**Rosette proteome of wild-type and lhy cca1 Arabidopsis thaliana grown under twilight periods of different lengths**

Arabidopsis thaliana Col-0 wild-type plants and lhy cca1 double mutants were grown in 12 h light/12 h dark cycles with programmable LED lighting. Light intensity was ramped sigmoidally at dawn and dusk to give twilights of 0, 15, 30, 60 or 90 minutes, and whole rosettes were harvested. LHY and CCA1 are partially redundant morning-expressed MYB transcription factors at the core of the plant circadian clock, so the double mutant has a severely impaired clock.

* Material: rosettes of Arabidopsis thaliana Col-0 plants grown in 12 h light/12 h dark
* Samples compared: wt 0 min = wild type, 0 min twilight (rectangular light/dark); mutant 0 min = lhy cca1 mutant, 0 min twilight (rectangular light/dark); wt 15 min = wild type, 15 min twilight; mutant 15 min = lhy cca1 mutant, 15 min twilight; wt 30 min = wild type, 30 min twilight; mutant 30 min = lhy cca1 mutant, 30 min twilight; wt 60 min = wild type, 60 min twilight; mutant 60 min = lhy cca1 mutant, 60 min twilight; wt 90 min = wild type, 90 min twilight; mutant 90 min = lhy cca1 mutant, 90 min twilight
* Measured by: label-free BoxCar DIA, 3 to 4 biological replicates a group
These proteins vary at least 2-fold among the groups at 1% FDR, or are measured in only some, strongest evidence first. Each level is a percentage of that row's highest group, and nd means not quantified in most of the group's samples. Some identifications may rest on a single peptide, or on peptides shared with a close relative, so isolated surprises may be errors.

| gene or accession | accession | description | wt 0 min | mutant 0 min | wt 15 min | mutant 15 min | wt 30 min | mutant 30 min | wt 60 min | mutant 60 min | wt 90 min | mutant 90 min |
| --- | --- | --- | --- | --- | --- | --- | --- | --- | --- | --- | --- | --- |
| APY5 | Q6NQA8 | Probable apyrase 5 | 100 | 18 | 70 | 8 | 79 | 8 | 79 | 10 | 59 | 4 |
| CSU2 | F4HVZ5 | Protein COP1 SUPPRESSOR 2 | 30 | 90 | 100 | 46 | 32 | 42 | 48 | 39 | 77 | 2 |
| JAL22 | O80950 | Jacalin-related lectin 22 | 38 | 16 | 48 | 17 | 76 | 27 | 84 | 32 | 100 | 40 |
| KTI4 | Q8RXD5 | Kunitz trypsin inhibitor 4 | 3 | 9 | nd | 40 | 20 | 42 | 37 | 100 | 77 | 76 |
| BAM9 | Q8VYW2 | Inactive beta-amylase 9 | 35 | 76 | 34 | 100 | 20 | 85 | 19 | 67 | 21 | 65 |
| At2g44790 | O80517 | Uclacyanin-2 | 20 | 28 | 21 | 55 | 40 | 72 | 80 | 100 | 95 | 56 |
| RPP2C | Q9LH85 | Large ribosomal subunit protein P2x | 23 | 94 | 18 | 100 | 13 | 36 | 6 | 45 | 15 | 38 |
| LHCB2.4 | Q9XF87 | Chlorophyll a-b binding protein 2.4, chloroplastic | 100 | 39 | 79 | 52 | 47 | 48 | 53 | 32 | 14 | 16 |
| PER30 | Q9LSY7 | Peroxidase 30 | 12 | 15 | 15 | 58 | 24 | 62 | 56 | 71 | 100 | 70 |
| PME18 | Q1JPL7 | Pectinesterase/pectinesterase inhibitor 18 | 17 | 56 | 22 | 68 | 46 | 66 | 65 | 86 | 96 | 100 |
| NAI2 | Q9LSB4 | TSA1-like protein | 39 | 29 | 42 | 31 | 66 | 44 | 77 | 51 | 100 | 48 |
| COR15A | Q42512 | Protein COLD-REGULATED 15A, chloroplastic | 28 | 12 | 14 | 3 | 59 | 5 | 81 | 53 | 100 | 12 |
| DRMH1 | P93017 | Dormancy-associated protein homolog 1 | 34 | 36 | 39 | 10 | 63 | 25 | 78 | 35 | 100 | 18 |
| JAL33 | O04311 | Jacalin-related lectin 33 | 27 | 17 | 32 | 29 | 60 | 34 | 63 | 45 | 100 | 42 |
| AT3G15450 | AT3G15450 | aluminum induced protein with YGL and LRDR motifs | 40 | 100 | 62 | 86 | 18 | 72 | 65 | nd | nd | 46 |
| At5g27820 | AT5G27820 | Ribosomal L18p/L5e family protein | 22 | 14 | 100 | 71 | 35 | 83 | nd | 22 | nd | nd |
| PER23 | O80912 | Peroxidase 23 | 6 | 20 | 27 | 96 | 64 | 76 | 74 | 100 | 95 | 76 |
| BGLU21 | Q9C525 | Beta-glucosidase 21 | 45 | 28 | 53 | 49 | 88 | 60 | 79 | 65 | 100 | 59 |
| GAUT7 | Q9ZVI7 | Probable galacturonosyltransferase 7 | 8 | 73 | 91 | 100 | 34 | 62 | 93 | 67 | 94 | 84 |
| At5g38930 | Q9FMA9 | Germin-like protein subfamily 1 member 10 | 100 | 63 | 59 | 36 | 72 | 36 | 76 | 43 | 60 | 4 |
| KAT1 | Q8LF48 | 3-ketoacyl-CoA thiolase 1, peroxisomal | 97 | 33 | 100 | 39 | 63 | 26 | 75 | 21 | 70 | 24 |
| MLP28 | Q9SSK9 | MLP-like protein 28 | 51 | 46 | 32 | 39 | 62 | 54 | 80 | 78 | 100 | 80 |
| PER3 | O23044 | Peroxidase 3 | 13 | 13 | 12 | 45 | 42 | 56 | 52 | 100 | 85 | 69 |
| ECI3 | O23300 | Enoyl-CoA delta isomerase 3 | 78 | 64 | 100 | 91 | 35 | 74 | 22 | 23 | 11 | 18 |
| PBP1 | O04314 | PYK10-binding protein 1 | 44 | 33 | 56 | 45 | 78 | 53 | 83 | 67 | 100 | 63 |
| PER22 | P24102 | Peroxidase 22 | 20 | 22 | 14 | 58 | 34 | 55 | 64 | 100 | 88 | 54 |
| BGLU23 | Q9SR37 | Beta-glucosidase 23 | 51 | 31 | 62 | 52 | 94 | 62 | 97 | 74 | 100 | 68 |
| AT5G26280 | AT5G26280 | TRAF-like family protein | 41 | 15 | 53 | 58 | 85 | 57 | 100 | 69 | 99 | 47 |
| JAL34 | O04310 | Jacalin-related lectin 34 | 41 | 32 | 44 | 42 | 73 | 54 | 72 | 63 | 100 | 56 |
| AT5G59480 | AT5G59480 | Haloacid dehalogenase-like hydrolase (HAD) superfamily protein | 93 | 100 | 73 | 100 | 29 | 82 | 26 | 45 | 11 | 64 |
| At2g43590 | O24658 | Endochitinase At2g43590 | 76 | 51 | 100 | 34 | 69 | 24 | 90 | 25 | 74 | 33 |
| TL20.3 | Q8H1Q1 | Thylakoid lumenal protein TL20.3, chloroplastic | 42 | 100 | 40 | 88 | 39 | 87 | 45 | 92 | 41 | 92 |
| PER33 | P24101 | Peroxidase 33 | 46 | 15 | 82 | 19 | 100 | 34 | 53 | 50 | 95 | 47 |
| NAP5/ABCC3 | Q9FVV9 | Probable non-intrinsic ABC protein 5 | 72 | 100 | 65 | 37 | 63 | 27 | 67 | 38 | 71 | 92 |
| AT3G27770 | AT3G27770 | plant/protein | 40 | 100 | 67 | 52 | 15 | 36 | 11 | 37 | 46 | 53 |
| PER70 | Q9FMI7 | Peroxidase 70 | 85 | 35 | 36 | 21 | 68 | 52 | 99 | 59 | 100 | 32 |
| PAP11 | O81304 | Probable plastid-lipid-associated protein 11, chloroplastic | 48 | 100 | 37 | 94 | 35 | 78 | 39 | 61 | 19 | 61 |
| LIF2 | Q9ASP6 | Heterogeneous nuclear ribonucleoprotein Q | 15 | 100 | 64 | 83 | 87 | 84 | 72 | 85 | 82 | 83 |
| At2g03270 | AT2G03270 | DNA-binding protein | 100 | 74 | 98 | 78 | 30 | 68 | 64 | 49 | 34 | 14 |
| PAI1/PAI2 | Q42440 | N-(5'-phosphoribosyl)anthranilate isomerase 1, chloroplastic | 42 | 43 | 48 | 58 | 70 | 70 | 77 | 100 | 89 | 94 |
| PLDALPHA2 | Q9SSQ9 | Phospholipase D alpha 2 | 50 | 100 | 66 | 31 | 54 | 33 | 22 | 35 | 21 | 20 |
| AT1G45201.1 | AT1G45201.1 | triacylglycerol lipase-like 1 | 63 | 44 | 67 | 47 | 100 | 53 | 91 | 53 | 91 | 63 |
| CCaP2 | O65370 | Cytosolic calcium-binding protein 2 | 20 | 100 | 26 | 64 | 42 | 47 | 33 | 63 | 39 | 98 |
| CCS | Q9LD47 | Copper chaperone for superoxide dismutase, chloroplastic/cytosolic | 47 | 59 | 93 | 100 | 51 | 72 | 28 | 41 | 36 | 33 |
| NSP1 | Q9SDM9 | Thiohydroximate-O-sulfate sulfur/sulfate-lyase (nitrile-forming) NSP1 | 58 | 42 | 61 | 54 | 89 | 59 | 89 | 61 | 100 | 66 |
| NUP133 | F4IGA5 | Nuclear pore complex protein NUP133 | 81 | 100 | 71 | 77 | 53 | 77 | 16 | 54 | 26 | 38 |
| PGL5 | Q8LEV7 | Probable 6-phosphogluconolactonase 5 | 25 | 65 | 14 | 40 | 100 | 48 | 48 | 64 | 23 | 56 |
| HSP70-2 | P22954 | Heat shock 70 kDa protein 2 | 84 | 98 | 100 | 52 | 98 | 79 | 51 | 87 | 85 | 13 |
| AT1G73650 | AT1G73650 | 3-oxo-5-alpha-steroid 4-dehydrogenase (DUF1295) | 51 | 51 | 60 | 90 | 47 | 100 | 15 | 23 | 17 | 41 |
| SDR | Q9ZW19 | Tropinone reductase homolog At2g29360 | 75 | 92 | 54 | 100 | 26 | 26 | 26 | 29 | 15 | 21 |
| At1g58270 | AT1G58270 | TRAF-like family protein | 83 | 45 | 79 | 45 | 100 | 53 | 96 | 48 | 87 | 46 |
| PER42 | Q9SB81 | Peroxidase 42 | 58 | 43 | 60 | 33 | 100 | 46 | 95 | 52 | 91 | 55 |
| HDA19 | O22446 | Histone deacetylase 19 | 87 | 45 | 92 | 100 | 35 | 93 | 37 | 39 | 30 | 19 |
| PER32 | Q9LHB9 | Peroxidase 32 | 35 | 34 | 34 | 62 | 52 | 62 | 68 | 93 | 100 | 68 |
| HSP90-1 | P27323 | Heat shock protein 90-1 | 36 | 69 | 33 | 24 | 30 | 46 | 99 | 100 | 81 | 90 |
| B'THETA/B'ETA | Q8LF36 | Serine/threonine protein phosphatase 2A 57 kDa regulatory subunit B' theta isoform | 100 | 84 | 96 | 90 | 54 | 60 | 25 | 33 | 30 | 23 |
| RPS20A | P49200 | Small ribosomal subunit protein uS10z/uS10x | 55 | 40 | 71 | 47 | 67 | 67 | 100 | 99 | 92 | 88 |
| AT3G52050 | AT3G52050 | 5'-3' exonuclease family protein | 100 | 91 | 95 | 87 | 54 | 40 | 29 | 25 | 40 | 34 |
| AT5G57700 | AT5G57700 | BNR/Asp-box repeat family protein | 100 | 61 | 60 | 60 | 55 | 55 | 30 | 22 | 50 | 27 |
| SH3P3 | Q8L7W0 | SH3 domain-containing protein 3 | 100 | 88 | 91 | 85 | 67 | 56 | 63 | 21 | 61 | 30 |
| PVA21 | Q9LVU1 | Vesicle-associated protein 2-1 | 61 | 100 | 51 | 56 | 49 | 56 | 29 | 50 | 44 | 18 |
| At1g78850 | Q9ZVA4 | EP1-like glycoprotein 3 | 76 | 50 | 81 | 57 | 92 | 66 | 87 | 68 | 100 | 69 |
| ERD14 | P42763 | Dehydrin ERD14 | 44 | 59 | 56 | 53 | 83 | 70 | 76 | 87 | 95 | 100 |
| At1g64600 | AT1G64600 | copper ion binding / methyltransferase | 53 | 45 | 51 | 36 | 35 | 32 | 74 | 59 | 100 | 18 |
| RALFL34 | Q9FHA6 | Protein RALF-like 34 | 100 | 53 | 83 | 84 | 59 | 74 | 63 | 48 | 27 | 44 |
| DJC76 | Q9FMX6 | Chaperone protein dnaJ C76, chloroplastic | 100 | 49 | 63 | 42 | 50 | 34 | 54 | 20 | 41 | 27 |
| SCPL51 | Q67Y83 | Serine carboxypeptidase-like 51 | 40 | 85 | 34 | 33 | 30 | 59 | 22 | 100 | 90 | 72 |
| AT3G16040 | AT3G16040 | Translation machinery associated TMA7 | 33 | 30 | 34 | 20 | 61 | 43 | 60 | 100 | 79 | 60 |
| RBG7 | Q03250 | Glycine-rich RNA-binding protein 7 | 36 | 83 | 45 | 89 | 44 | 86 | 37 | 96 | 41 | 100 |
| HSP70-4 | Q9LHA8 | Heat shock 70 kDa protein 4 | 59 | 46 | 49 | 51 | 60 | 52 | 98 | 86 | 100 | 76 |
| At2g43610 | O22842 | Endochitinase At2g43610 | 25 | 25 | 26 | 51 | 56 | 66 | 100 | 91 | 95 | 38 |
| At2g31390 | Q9SID0 | Probable fructokinase-1 | 50 | 41 | 53 | 55 | 71 | 56 | 89 | 85 | 100 | 77 |
| At5g38940 | Q9FMA8 | Germin-like protein subfamily 1 member 11 | 73 | 39 | 66 | 34 | 76 | 48 | 100 | 49 | 82 | 43 |
| At2g18690 | AT2G18690 | transmembrane protein | 33 | 61 | 23 | 61 | 51 | 65 | 33 | 100 | 48 | 74 |
| ARL8B | Q93Y31 | ADP-ribosylation factor-like protein 8b | 100 | 84 | 89 | 93 | 38 | 67 | 48 | 61 | 58 | 30 |
| LPCAT1/LPCAT2 | F4IDU4 | Lysophospholipid acyltransferase 1 | 66 | 100 | 66 | 64 | 35 | 47 | 27 | 30 | 35 | 28 |
| At1g08160 | Q8VZ13 | Uncharacterized protein At1g08160 | 29 | 69 | 23 | 47 | 49 | 51 | 54 | 50 | 86 | 100 |
| RTNLB2 | Q9SUT9 | Reticulon-like protein B2 | 46 | 56 | 62 | 54 | 80 | 63 | 78 | 99 | 100 | 97 |
| At5g14430 | Q8VZV7 | Probable methyltransferase PMT9 | 100 | 99 | 76 | 64 | 98 | 63 | 67 | 65 | 92 | 25 |
| PAE9 | B9DFR3 | Pectin acetylesterase 9 | 100 | nd | nd | 52 | nd | nd | 95 | nd | nd | 31 |
| ERD15 | Q39096 | Protein EARLY RESPONSIVE TO DEHYDRATION 15 | 95 | 46 | 100 | 60 | 63 | 52 | 70 | 43 | 83 | 33 |
| UGE1 | Q42605 | Bifunctional UDP-glucose 4-epimerase and UDP-xylose 4-epimerase 1 | 58 | 77 | 52 | 100 | 67 | 97 | 57 | 81 | 46 | 86 |
| FLA10 | Q9LZX4 | Fasciclin-like arabinogalactan protein 10 | 70 | 100 | 66 | 86 | 42 | 64 | 42 | 51 | 25 | 30 |
| GLP4 | P94014 | Germin-like protein subfamily 2 member 1 | 56 | 36 | 49 | 44 | 73 | 54 | 100 | 87 | 81 | 61 |
| At5g04440 | AT5G04440 | RAP release 2%2C galactose-binding-like domain protein%2C putative (DUF1997) | 90 | 58 | 100 | 96 | 62 | 58 | 43 | 43 | 54 | 28 |
| At1g79260 | O64527 | Peroxynitrite isomerase Rv2717c | 81 | 72 | 100 | 55 | 46 | 50 | 57 | 42 | 55 | 24 |
| ERD10 | P42759 | Dehydrin ERD10 | 51 | 64 | 59 | 47 | 91 | 58 | 85 | 77 | 100 | 94 |
| rpl33 | P56796 | Large ribosomal subunit protein bL33c | 82 | 55 | 82 | 99 | 82 | 100 | 64 | 46 | 25 | 46 |
| At2g32640 | AT2G32640 | Lycopene beta/epsilon cyclase protein | 48 | 85 | 62 | 100 | 61 | 84 | 38 | 70 | 45 | 92 |
| ANN1 | Q9SYT0 | Annexin D1 | 64 | 48 | 64 | 56 | 90 | 60 | 88 | 62 | 100 | 66 |
| CAM7/CAM6 | P59220 | Calmodulin-7 | 43 | 37 | 43 | 46 | 57 | 40 | 74 | 74 | 100 | 68 |
| COR47 | P31168 | Dehydrin COR47 | 51 | 49 | 51 | 44 | 61 | 48 | 70 | 69 | 100 | 85 |
| At1g14270 | AT1G14270 | CAAX amino terminal protease family protein | 90 | 61 | 92 | 74 | 100 | 52 | 88 | 38 | 88 | 32 |
| CGLD27 | Q9FN15 | Protein CONSERVED IN THE GREEN LINEAGE AND DIATOMS 27, chloroplastic | 68 | 100 | 76 | 70 | 60 | 60 | 54 | 68 | 34 | 49 |
| HIR3 | Q9SRH6 | Hypersensitive-induced response protein 3 | 47 | 78 | 48 | 74 | 58 | 100 | 52 | 100 | 62 | 86 |
| JMJ30 | Q8RWR1 | Lysine-specific demethylase JMJ30 | 63 | 84 | 70 | 100 | 51 | 98 | 47 | 91 | 50 | 85 |
| At3g15110 | AT3G15110 | transmembrane protein | 100 | 99 | 87 | 38 | 43 | 74 | 50 | 47 | 54 | 30 |
| At2g30105 | P0C895 | LRR repeats and ubiquitin-like domain-containing protein At2g30105 | 100 | 89 | 91 | 89 | 42 | 52 | 82 | 80 | 87 | 80 |
| Z-ISO | Q9SAC0 | 15-cis-zeta-carotene isomerase, chloroplastic | 73 | 45 | 76 | 40 | 100 | 40 | 66 | 40 | 82 | 38 |
| RH51 | Q9LIH9 | DEAD-box ATP-dependent RNA helicase 51 | 58 | 68 | 100 | 73 | 74 | 63 | 48 | 43 | 27 | 27 |
| UGT73B5/UGT73B4 | Q9ZQG4 | UDP-glycosyltransferase 73B5 | 59 | 61 | 49 | 76 | 51 | 51 | 29 | 100 | 50 | 85 |
| MIK2 | Q8VZG8 | MDIS1-interacting receptor like kinase 2 | 41 | 100 | 44 | 74 | 70 | 88 | 44 | 83 | 39 | 65 |
| At2g30660 | Q6NMB0 | Probable 3-hydroxyisobutyryl-CoA hydrolase 3 | 78 | 100 | 67 | 85 | 66 | 51 | 48 | 56 | 47 | 56 |
| AT3G01980 | AT3G01980 | NAD(P)-binding Rossmann-fold superfamily protein | 100 | 55 | 67 | 79 | 61 | 67 | 47 | 42 | 28 | 39 |
| SRC2 | O04023 | Protein SRC2 homolog | 82 | 63 | 100 | 60 | 83 | 32 | 77 | 61 | 56 | 28 |
| CSD2 | O78310 | Superoxide dismutase [Cu-Zn] 2, chloroplastic | 51 | 64 | 100 | 92 | 56 | 84 | 44 | 54 | 49 | 56 |
| AT3G13180.1 | AT3G13180.1 | NOL1/NOP2/sun family protein / antitermination NusB domain-containing protein | 86 | 82 | 100 | 62 | 58 | 37 | 33 | 57 | 53 | 52 |
| AAE14 | Q8VYJ1 | 2-succinylbenzoate--CoA ligase, chloroplastic/peroxisomal | 100 | 78 | 80 | 76 | 73 | 61 | 64 | 44 | 40 | 40 |
| NUDT7 | Q9SU14 | Nudix hydrolase 7 | 77 | 93 | 63 | 100 | 58 | 88 | 45 | 89 | 58 | 94 |
| PPA2 | P21216 | Soluble inorganic pyrophosphatase 2 | 55 | 100 | 57 | 81 | 64 | 80 | 52 | 83 | 49 | 75 |
| SSL3 | Q8VWF6 | Protein STRICTOSIDINE SYNTHASE-LIKE 3 | 100 | 71 | 88 | 67 | 78 | 53 | 94 | 59 | 91 | 42 |
| LHCB4.3 | Q9S7W1 | Chlorophyll a-b binding protein CP29.3, chloroplastic | 78 | 85 | 71 | 100 | 63 | 91 | 48 | 73 | 49 | 93 |
| At1g31130 | AT1G31130 | polyadenylate-binding protein 1-B-binding protein | 63 | 63 | 66 | 100 | 63 | 64 | 30 | 64 | 31 | 58 |
| AT1G66410.1 | AT1G66410.1 | calmodulin 4 | 56 | 49 | 59 | 43 | 63 | 54 | 74 | 74 | 100 | 50 |
| AT2G32650 | AT2G32650 | plastid transcriptionally active 18 | 96 | 95 | 100 | 85 | 77 | 72 | 67 | 54 | 44 | 54 |
| CKL2 | Q9CAI5 | Casein kinase 1-like protein 2 | 94 | 100 | 88 | 69 | 46 | 71 | 31 | 46 | 30 | 39 |
| AT3G20370 | AT3G20370 | TRAF-like family protein | 48 | 44 | 66 | 58 | 100 | 69 | 88 | 77 | 86 | 56 |
| At1g13930 | Q9XI93 | Nodulin-related protein 2 | 66 | 55 | 64 | 47 | 63 | 45 | 83 | 68 | 100 | 52 |
| AT4G24810 | AT4G24810 | Protein kinase superfamily protein | 100 | 71 | 90 | 75 | 75 | 74 | 58 | 56 | 53 | 47 |
| COR413IM2 | F4I1G5 | Cold-regulated 413 inner membrane protein 2, chloroplastic | 86 | 100 | 82 | 74 | 60 | 67 | 38 | 65 | 70 | 40 |
| COR15B | Q9SIN5 | Protein COLD-REGULATED 15B, chloroplastic | 54 | 48 | 44 | 33 | 48 | 36 | 72 | 57 | 100 | 42 |
| JAL35 | O04309 | Jacalin-related lectin 35 | 53 | 47 | 52 | 46 | 77 | 48 | 77 | 46 | 100 | 52 |
| TUBB7 | P29515 | Tubulin beta-7 chain | 60 | 39 | 76 | 76 | 87 | 93 | 96 | 97 | 100 | 92 |
| At3g51730 | AT3G51730 | saposin B domain-containing protein | 66 | 91 | 94 | 77 | 33 | 64 | 86 | 100 | 99 | 62 |
| STR16 | Q39129 | Thiosulfate sulfurtransferase 16, chloroplastic | 68 | 39 | 53 | 46 | 59 | 40 | 100 | 57 | 82 | 61 |
| GDPD5 | Q9C907 | Glycerophosphodiester phosphodiesterase GDPD5 | 73 | 89 | 35 | 44 | 61 | 66 | 37 | 80 | 100 | 73 |
| HMGA | Q43386 | HMG-Y-related protein A | 86 | 80 | 81 | 46 | 57 | 41 | 95 | 57 | 100 | 73 |
| At4g13180 | AT4G13180 | NAD(P)-binding Rossmann-fold superfamily protein | 33 | 38 | 45 | 53 | 69 | 48 | 53 | 100 | 51 | 78 |
| PAE12 | Q9SFF6 | Pectin acetylesterase 12 | 81 | 77 | 100 | 77 | 64 | 73 | 38 | 48 | 83 | 50 |
| HCAR | Q8GS60 | 7-hydroxymethyl chlorophyll a reductase, chloroplastic | 46 | 69 | 52 | 81 | 55 | 86 | 57 | 85 | 62 | 100 |
| LEA14 | O03983 | Probable desiccation-related protein LEA14 | 76 | 49 | 76 | 38 | 82 | 40 | 100 | 59 | 79 | 35 |
| MOS11 | Q9LZ08 | Protein MODIFIER OF SNC1 11 | 35 | 100 | 42 | 62 | 46 | 61 | 43 | 61 | 49 | 79 |
| At4g02010 | AT4G02010 | Protein kinase superfamily protein | 100 | 84 | 82 | 71 | 95 | 59 | 71 | 50 | 62 | 55 |
| UBA2C | Q9LKA4 | UBP1-associated protein 2C | 60 | 92 | 63 | 100 | 55 | 92 | 50 | 82 | 66 | 78 |
| RH26 | Q9FNM7 | DEAD-box ATP-dependent RNA helicase 26 | 47 | 58 | 60 | 57 | 73 | 63 | 53 | 78 | 86 | 100 |
| At3g02770 | Q9M8R9 | Putative 4-hydroxy-4-methyl-2-oxoglutarate aldolase 1 | 99 | 97 | 93 | 100 | 76 | 97 | 81 | 75 | 62 | 49 |
| GH3.17 | Q9FZ87 | Indole-3-acetic acid-amido synthetase GH3.17 | 55 | 45 | 47 | 41 | 60 | 66 | 60 | 80 | 100 | 77 |
| AT4G04940 | AT4G04940 | transducin family protein / WD-40 repeat family protein | 99 | 65 | 100 | 87 | 68 | 71 | 68 | 41 | 57 | 81 |
| RABF1 | Q9CB01 | Ras-related protein RABF1 | 71 | 100 | 66 | 42 | 44 | 47 | 54 | 53 | 57 | 39 |
| AT1G11930 | AT1G11930 | Putative pyridoxal phosphate-dependent enzyme%2C YBL036C type | 64 | 100 | 66 | 87 | 60 | 76 | 55 | 64 | 49 | 66 |
| ALY3 | Q94EH8 | THO complex subunit 4C | 66 | 84 | 73 | 100 | 74 | 86 | 43 | 66 | 51 | 63 |
| AT1G43860 | AT1G43860 | sequence-specific DNA binding transcription factor | 100 | 93 | 83 | 78 | 41 | 36 | 60 | 46 | 52 | 61 |
| AT4G33110 | AT4G33110 | S-adenosyl-L-methionine-dependent methyltransferases superfamily protein | 88 | 100 | 82 | 95 | 74 | 61 | 59 | 42 | 43 | 56 |
| At3g16670 | AT3G16670 | Pollen Ole e 1 allergen and extensin family protein | 82 | 64 | 100 | 64 | 92 | 69 | 87 | 51 | 89 | 50 |
| COX6B-1 | Q9S7L9 | Cytochrome c oxidase subunit 6b-1 | 55 | 61 | 66 | 50 | 63 | 56 | 80 | 71 | 100 | 67 |
| ACBP6 | P57752 | Acyl-CoA-binding domain-containing protein 6 | 55 | 63 | 67 | 57 | 63 | 55 | 80 | 68 | 100 | 47 |
| At2g34810 | O64745 | Berberine bridge enzyme-like 16 | 62 | 100 | 49 | 83 | 72 | 93 | 47 | 69 | 56 | 78 |
| HYH | Q8W191 | Transcription factor HY5-like | 56 | 85 | 39 | 64 | 56 | 76 | 79 | 98 | 78 | 100 |
| At4g13615 | AT4G13615 | At4g13612 | 100 | 94 | 85 | 92 | 73 | 53 | 65 | 44 | 55 | 44 |
| TUBA6 | P29511 | Tubulin alpha-6 chain | 90 | 100 | 74 | 91 | 69 | 83 | 60 | 63 | 46 | 49 |
| CYP86A8 | O80823 | Cytochrome P450 86A8 | 66 | 60 | 100 | 53 | 59 | 42 | 50 | 41 | 43 | 68 |
| petG | P56775 | Cytochrome b6-f complex subunit 5 | 96 | 77 | 92 | 100 | 80 | 91 | 85 | 61 | 48 | 62 |
| SUS1 | P49040 | Sucrose synthase 1 | 47 | 69 | 57 | 82 | 59 | 87 | 65 | 100 | 68 | 86 |
| EXL1 | Q9C6E4 | Protein EXORDIUM-like 1 | 100 | 94 | 67 | 78 | 50 | 71 | 47 | 66 | 44 | 60 |
| At2g38710 | Q9ZVJ2 | Uncharacterized protein At2g38710 | 94 | 100 | 90 | 82 | 46 | 48 | 60 | 62 | 75 | 60 |
| VHA-c2/VHA-c4 | P59228 | V-type proton ATPase subunit c2 | 49 | 81 | 79 | 71 | 65 | 88 | 67 | 100 | 77 | 93 |
| PME44 | Q9SMY7 | Probable pectinesterase/pectinesterase inhibitor 44 | 75 | 47 | 87 | 67 | 82 | 67 | 85 | 54 | 100 | 65 |
| RPP8L4 | Q9FJK8 | Probable disease resistance RPP8-like protein 4 | 47 | 70 | 49 | 76 | 64 | 81 | 61 | 97 | 61 | 100 |
| PME35 | Q9LYT5 | Probable pectinesterase/pectinesterase inhibitor 35 | 90 | 64 | 66 | 64 | 86 | 72 | 75 | 45 | 100 | 70 |
| At1g01630 | AT1G01630 | Sec14p-like phosphatidylinositol transfer family protein | 85 | 100 | 88 | 77 | 75 | 52 | 78 | 66 | 66 | 46 |
| RPS16B | Q9M8X9 | Small ribosomal subunit protein uS9y | 74 | 100 | 77 | 78 | 52 | 60 | 57 | 53 | 49 | 55 |
| IPT9 | Q9C5J6 | tRNA dimethylallyltransferase 9 | 94 | 88 | 100 | 97 | 62 | 58 | 46 | 46 | 57 | 60 |
| At4g22490 | AT4G22490 | Bifunctional inhibitor/lipid-transfer protein/seed storage 2S albumin superfamily protein | 60 | 61 | 55 | 47 | 71 | 71 | 87 | 65 | 100 | 66 |
| DCL | Q9C642 | Protein DCL homolog, chloroplastic | 73 | 85 | 60 | 50 | 91 | 86 | 80 | 100 | 91 | 98 |
| KCS19 | Q9LZ72 | 3-ketoacyl-CoA synthase 19 | 78 | 67 | 100 | 50 | 65 | 54 | 88 | 64 | 90 | 62 |
| At4g34290 | AT4G34290 | SWIB/MDM2 domain superfamily protein | 84 | 77 | 76 | 56 | 73 | 60 | 79 | 90 | 100 | 49 |
| LPR2 | Q949X9 | Multicopper oxidase LPR2 | 68 | 77 | 83 | 79 | 88 | 100 | 71 | 87 | 49 | 79 |
| At3g05625 | AT3G05625 | Tetratricopeptide repeat (TPR)-like superfamily protein | 98 | 99 | 90 | 100 | 75 | 91 | 85 | 71 | 50 | 69 |
| ENODL19 | Q9STZ8 | Early nodulin-like protein 19 | 76 | 61 | 62 | 55 | 100 | 64 | 87 | 73 | 82 | 48 |
| PSAO | Q949Q5 | Photosystem I subunit O | 98 | 100 | 86 | 85 | 87 | 79 | 74 | 62 | 49 | 57 |

The cold-regulated chloroplast proteins COR15A and COR15B are lower in the lhy cca1 mutant than in wild type at every twilight length, consistent with LHY and CCA1 promoting COR gene expression. Several class III peroxidases (PER3, PER22, PER23, PER30) and Kunitz trypsin inhibitor 4 tend to rise as twilight lengthens. Jacalin-related lectins and the beta-glucosidases BGLU21 and BGLU23, which are associated with ER bodies, peak in wild type at the longest twilights and stay lower in the mutant.